**Whole-cell proteome of human K562 and HMy2.C1R cells expressing HLA-A*02 with or without covalently linked beta-2-microglobulin [1-196 of 2548]**

K562 is an erythroleukemia line from a patient with chronic myelogenous leukemia and carries almost no HLA class I of its own. HMy2.C1R is a B-lymphoblastoid line with very low HLA-A and HLA-B expression. Both lines are commonly used to express one chosen HLA allele. Here each line was engineered to express HLA-A*02 either as a construct with beta-2-microglobulin covalently linked to the heavy chain or without that link, and whole-cell lysates were compared to see how the fused light chain affects the cells.

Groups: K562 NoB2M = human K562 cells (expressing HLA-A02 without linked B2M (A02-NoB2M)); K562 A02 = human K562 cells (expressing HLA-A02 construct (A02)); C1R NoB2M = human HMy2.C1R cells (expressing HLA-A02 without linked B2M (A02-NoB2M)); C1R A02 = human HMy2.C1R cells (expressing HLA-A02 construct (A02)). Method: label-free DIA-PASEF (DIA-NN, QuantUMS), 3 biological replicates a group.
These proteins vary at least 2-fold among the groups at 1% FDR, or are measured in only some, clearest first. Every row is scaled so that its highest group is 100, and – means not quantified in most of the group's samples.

| symbol | accession | K562 NoB2M | K562 A02 | C1R NoB2M | C1R A02 |
| --- | --- | --- | --- | --- | --- |
| ANXA1 | P04083 | 95 | 100 | <1 | 3 |
| MARCKS | P29966 | <1 | 4 | 100 | 90 |
| H1-10 | Q92522 | 61 | 100 | 3 | 1 |
| ISG20 | Q96AZ6 | 2 | 2 | 100 | 64 |
| PTPN6 | P29350 | 2 | 3 | 100 | 80 |
| ACSM3 | Q53FZ2 | 65 | 100 | 2 | 2 |
| IFI16 | Q16666 | 2 | 5 | 100 | 89 |
| ASB9 | Q96DX5 | 1 | 4 | 100 | 75 |
| CORO1A | P31146 | 3 | 7 | 100 | 86 |
| EVL | Q9UI08 | 3 | 4 | 100 | 61 |
| PRAME | P78395 | 100 | 66 | 2 | 4 |
| VAT1 | Q99536 | 69 | 100 | 7 | 3 |
| BCAS1 | O75363 | – | 3 | 100 | 89 |
| GBP2 | P32456 | 4 | 11 | 100 | 45 |
| LGALS3 | P17931 | 4 | 6 | 100 | 83 |
| SKIC3 | Q6PGP7 | 6 | 5 | 100 | 93 |
| RILPL2 | Q969X0 | 3 | 6 | 100 | 80 |
| HPRT1 | P00492 | 79 | 100 | – | <1 |
| AHNAK | Q09666 | 68 | 100 | 7 | 6 |
| CYFIP2 | Q96F07 | 3 | 10 | 100 | 89 |
| FNBP1 | Q96RU3 | 5 | 6 | 100 | 80 |
| UNC13D | Q70J99 | 78 | 100 | 5 | 11 |
| GAA | P10253 | 4 | 7 | 100 | 56 |
| SERPINB1 | P30740 | 69 | 100 | 2 | 2 |
| HSPA1A/HSPA1B | P0DMV8 | 79 | 100 | 6 | 6 |
| SLC16A3 | O15427 | – | 3 | 100 | 79 |
| GSDME | O60443 | 4 | 11 | 100 | 71 |
| KCNAB2 | Q13303 | 5 | 6 | 100 | 86 |
| STK10 | O94804 | 4 | 5 | 100 | 85 |
| GLUL | P15104 | 100 | 91 | 13 | 7 |
| VIM | P08670 | 68 | 100 | 8 | 10 |
| PLCG2 | P16885 | 8 | 13 | 100 | 90 |
| S100A10 | P60903 | 3 | 3 | 100 | 65 |
| CTTN | Q14247 | 97 | 100 | 8 | 9 |
| ACTL8 | Q9H568 | 6 | 7 | 100 | 94 |
| TGM2 | P21980 | 74 | 100 | 9 | 9 |
| ENDOG | Q14249 | 100 | 91 | 7 | 5 |
| GCA | P28676 | 6 | 5 | 93 | 100 |
| TPD52 | P55327 | – | 4 | 96 | 100 |
| ARHGDIB | P52566 | 7 | 16 | 100 | 83 |
| HSPA1L | P34931 | 68 | 100 | 4 | 5 |
| APOBEC3G | Q9HC16 | 8 | 12 | 100 | 78 |
| VPS37B | Q9H9H4 | 82 | 100 | 6 | 3 |
| MYO1F | O00160 | 8 | 13 | 100 | 73 |
| MALT1 | Q9UDY8 | 9 | 6 | 100 | 95 |
| MPP1 | Q00013 | 88 | 100 | 8 | 7 |
| PSMB8 | P28062 | 3 | 12 | 100 | 87 |
| NIBAN2 | Q96TA1 | 68 | 100 | 7 | 7 |
| SKIC2 | Q15477 | 10 | 9 | 100 | 92 |
| PARP9 | Q8IXQ6 | 6 | 9 | 83 | 100 |
| CAND2 | O75155 | 85 | 100 | – | 4 |
| ANTXR2 | P58335 | 95 | 100 | 3 | 3 |
| RENBP | P51606 | 84 | 100 | 12 | 8 |
| INPP5D | Q92835 | 7 | 10 | 100 | 92 |
| UBAC1 | Q9BSL1 | 92 | 100 | 14 | 12 |
| TBC1D4 | O60343 | 9 | 22 | 97 | 100 |
| TPD52L1 | Q16890 | 98 | 100 | 12 | 7 |
| ITGB2 | P05107 | 4 | 7 | 95 | 100 |
| OAT | P04181 | 100 | 67 | 10 | 14 |
| AKR1C2 | P52895 | 100 | 63 | 6 | 7 |
| AK1 | P00568 | 83 | 100 | 4 | 3 |
| FHL3 | Q13643 | 89 | 100 | 12 | 11 |
| NCKAP1L | P55160 | 9 | 17 | 100 | 84 |
| ITPKA | P23677 | 67 | 100 | 11 | 11 |
| CBS | P35520 | 81 | 100 | 16 | 8 |
| SEMA7A | O75326 | 5 | 5 | 100 | 96 |
| BCL2 | P10415 | – | 5 | 100 | 75 |
| ITGA5 | P08648 | 47 | 100 | 11 | 7 |
| RELB | Q01201 | – | 4 | 100 | 71 |
| FDXR | P22570 | 61 | 100 | 15 | 12 |
| PBK | Q96KB5 | 92 | 100 | 12 | 27 |
| SH3KBP1 | Q96B97 | – | 2 | 100 | 82 |
| FAM107B | Q9H098 | 8 | 20 | 100 | 55 |
| BAIAP2 | Q9UQB8 | 100 | 97 | 7 | – |
| ATP1B1 | P05026 | 7 | 9 | 100 | 76 |
| TIGAR | Q9NQ88 | 9 | 6 | 94 | 100 |
| ADA | P00813 | 11 | 13 | 100 | 77 |
| CPOX | P36551 | 12 | 16 | 100 | 67 |
| HELLS | Q9NRZ9 | 18 | 12 | 55 | 100 |
| SPAG1 | Q07617 | 10 | 11 | 98 | 100 |
| IFIH1 | Q9BYX4 | 8 | 11 | 100 | 85 |
| DOCK2 | Q92608 | 12 | 23 | 100 | 93 |
| NLRX1 | Q86UT6 | – | 6 | 100 | 79 |
| AKR1B1 | P15121 | 4 | 7 | 100 | 82 |
| ELMO1 | Q92556 | 7 | 7 | 100 | 87 |
| HTT | P42858 | 14 | 12 | 100 | 93 |
| LPGAT1 | Q92604 | 12 | 12 | 100 | 89 |
| BMP2K | Q9NSY1 | 89 | 100 | 14 | 14 |
| RBM47 | A0AV96 | 12 | 16 | 94 | 100 |
| TMEM164 | Q5U3C3 | 100 | 79 | 12 | 9 |
| LRRC58 | Q96CX6 | 6 | – | 52 | 100 |
| MCAM | P43121 | 82 | 100 | 6 | – |
| STX3 | Q13277 | 82 | 100 | 13 | 10 |
| FCGR2A | P12318 | 65 | 100 | – | 3 |
| HLA-E | P13747 | 8 | 23 | 93 | 100 |
| NFKB1 | P19838 | 16 | 16 | 100 | 93 |
| LRRC25 | Q8N386 | – | 5 | 100 | 98 |
| HMGCS1 | Q01581 | 25 | 14 | 38 | 100 |
| HOXB9 | P17482 | 100 | 91 | 15 | 8 |
| PARP14 | Q460N5 | 16 | 17 | 87 | 100 |
| ARHGAP15 | Q53QZ3 | 7 | 16 | 100 | 85 |
| ECE1 | P42892 | 13 | 14 | 78 | 100 |
| ALDH2 | P05091 | 100 | 98 | 17 | 13 |
| PSMB9 | P28065 | 13 | 30 | 100 | 82 |
| HVCN1 | Q96D96 | 10 | 12 | 90 | 100 |
| TSPYL5 | Q86VY4 | 6 | 5 | 100 | 92 |
| OSBPL6 | Q9BZF3 | 100 | 99 | 23 | 9 |
| PLXNA1 | Q9UIW2 | 73 | 100 | 17 | 11 |
| IFT27 | Q9BW83 | 7 | 10 | 100 | 94 |
| ITM2C | Q9NQX7 | 16 | 9 | 83 | 100 |
| PMVK | Q15126 | 12 | 13 | 100 | 99 |
| ACY1 | Q03154 | 78 | 100 | 19 | 12 |
| MAPK8IP3 | Q9UPT6 | 9 | 17 | 100 | 38 |
| ACAP1 | Q15027 | 12 | 14 | 100 | 78 |
| SEC11C | Q9BY50 | 27 | 13 | 100 | 78 |
| FSCN1 | Q16658 | 88 | 100 | 22 | 17 |
| SDF2 | Q99470 | 7 | 7 | 100 | 96 |
| DTX3L | Q8TDB6 | 13 | 15 | 98 | 100 |
| ANXA6 | P08133 | 20 | 15 | 100 | 91 |
| PLCB3 | Q01970 | 81 | 100 | 17 | 15 |
| TMEM231 | Q9H6L2 | – | 7 | 100 | 79 |
| CAMK1D | Q8IU85 | 12 | 21 | 99 | 100 |
| MYEF2 | Q9P2K5 | – | 4 | 100 | 87 |
| PIK3AP1 | Q6ZUJ8 | 8 | 9 | 100 | 97 |
| TAP1 | Q03518 | 15 | 20 | 100 | 87 |
| STK17B | O94768 | 13 | 15 | 77 | 100 |
| DHRS2 | Q13268 | 32 | 100 | 8 | – |
| RAB3D | O95716 | 14 | 18 | 100 | 95 |
| CLGN | O14967 | 14 | 41 | 100 | 86 |
| PIEZO1 | Q92508 | 73 | 100 | 11 | 10 |
| BZW2 | Q9Y6E2 | 100 | 80 | 15 | 13 |
| BLVRB | P30043 | 100 | 99 | 13 | 13 |
| ASPH | Q12797 | 71 | 100 | 7 | – |
| TXNRD2 | Q9NNW7 | 76 | 100 | 16 | 13 |
| CAMK2D | Q13557 | 14 | 15 | 100 | 83 |
| RGS14 | O43566 | 12 | 25 | 100 | 94 |
| PPM1F | P49593 | 83 | 100 | 18 | 15 |
| BCL2L1 | Q07817 | 69 | 100 | 7 | 10 |
| TESC | Q96BS2 | 21 | 14 | 100 | 68 |
| ARL15 | Q9NXU5 | 79 | 100 | 14 | 10 |
| PREX1 | Q8TCU6 | – | 4 | 100 | 81 |
| TNKS1BP1 | Q9C0C2 | 88 | 100 | 21 | 16 |
| ACAA2 | P42765 | 17 | 24 | 100 | 95 |
| IFI30 | P13284 | 7 | 7 | 100 | 73 |
| SQOR | Q9Y6N5 | – | 10 | 100 | 81 |
| NFKB2 | Q00653 | 16 | 20 | 100 | 66 |
| CHCHD6 | Q9BRQ6 | 13 | 20 | 100 | 80 |
| TRPV2 | Q9Y5S1 | 55 | 100 | 24 | 15 |
| CLIC1 | O00299 | 95 | 100 | 15 | 14 |
| HABP4 | Q5JVS0 | 13 | 13 | 100 | 63 |
| ALDH4A1 | P30038 | 79 | 100 | 25 | 17 |
| OPLAH | O14841 | 71 | 100 | 9 | 8 |
| SOCS2 | O14508 | 100 | 96 | 9 | 9 |
| HSDL1 | Q3SXM5 | 80 | 100 | 15 | 14 |
| SGO1 | Q5FBB7 | 100 | 97 | 5 | 15 |
| UNC93B1 | Q9H1C4 | 18 | 14 | 94 | 100 |
| CMIP | Q8IY22 | 84 | 100 | 16 | 16 |
| STK38L | Q9Y2H1 | 15 | 19 | 100 | 74 |
| SPTAN1 | Q13813 | 19 | 31 | 100 | 99 |
| SCPEP1 | Q9HB40 | 25 | 18 | 100 | 96 |
| RUNX1 | Q01196 | 85 | 100 | 15 | 14 |
| ARHGAP45 | Q92619 | 15 | 15 | 100 | 85 |
| CCNY | Q8ND76 | 59 | 100 | 17 | 16 |
| FAM234B | A2RU67 | 23 | 12 | 100 | 93 |
| SULT1A1 | P50225 | 91 | 100 | 17 | 20 |
| PSMB10 | P40306 | 15 | 17 | 100 | 86 |
| RTF2 | Q9BY42 | 29 | 17 | 65 | 100 |
| ADPRH | P54922 | 16 | 22 | 100 | 81 |
| SIAE | Q9HAT2 | 16 | 19 | 100 | 82 |
| CASP7 | P55210 | 13 | 17 | 100 | 93 |
| SLC25A1 | P53007 | 79 | 100 | 19 | 15 |
| BST2 | Q10589 | 17 | 14 | 77 | 100 |
| SPRY4 | Q9C004 | 97 | 100 | – | 6 |
| UAP1 | Q16222 | 100 | 80 | 19 | 19 |
| PLCD1 | P51178 | 100 | 84 | 11 | – |
| PDK3 | Q15120 | – | 13 | 100 | 90 |
| QPRT | Q15274 | 67 | 100 | 17 | 15 |
| HLTF | Q14527 | 27 | 20 | 86 | 100 |
| MAPRE3 | Q9UPY8 | 81 | 100 | 20 | 14 |
| TPP1 | O14773 | 81 | 100 | 25 | 19 |
| MRS2 | Q9HD23 | 100 | 91 | 18 | 16 |
| CARMIL2 | Q6F5E8 | – | 12 | 100 | 86 |
| SAMD9 | Q5K651 | 22 | 15 | 94 | 100 |
| FLNC | Q14315 | 89 | 100 | 21 | 19 |
| KIFC1 | Q9BW19 | 96 | 100 | 18 | 25 |
| CDC45 | O75419 | 100 | 75 | 18 | 27 |
| COMT | P21964 | 81 | 100 | 19 | 16 |
| B3GNT2 | Q9NY97 | 17 | 16 | 100 | 74 |
| GMNN | O75496 | 100 | 71 | 15 | 26 |
| CLIP2 | Q9UDT6 | 20 | 31 | 100 | 74 |
| STXBP5 | Q5T5C0 | 90 | 100 | 17 | 19 |
| ABL1 | P00519 | 100 | 98 | 22 | 21 |
| CDKN2AIPNL | Q96HQ2 | 12 | 9 | 86 | 100 |
| TXNIP | Q9H3M7 | 70 | 100 | 17 | 18 |
| ACSL4 | O60488 | 17 | 24 | 98 | 100 |
| HCLS1 | P14317 | 20 | 27 | 100 | 87 |

Most of the variable proteins separate the two cell lines rather than the two HLA constructs. Lymphoid and interferon-inducible proteins such as PTPN6, CORO1A, IFI16, GBP2 and ISG20 peak in the C1R groups, while PRAME, ANXA1, vimentin and glutamine synthetase are far higher in K562. Within each line the two construct variants are likely separately derived transfectants, so small differences between them may reflect clonal variation as well as the construct.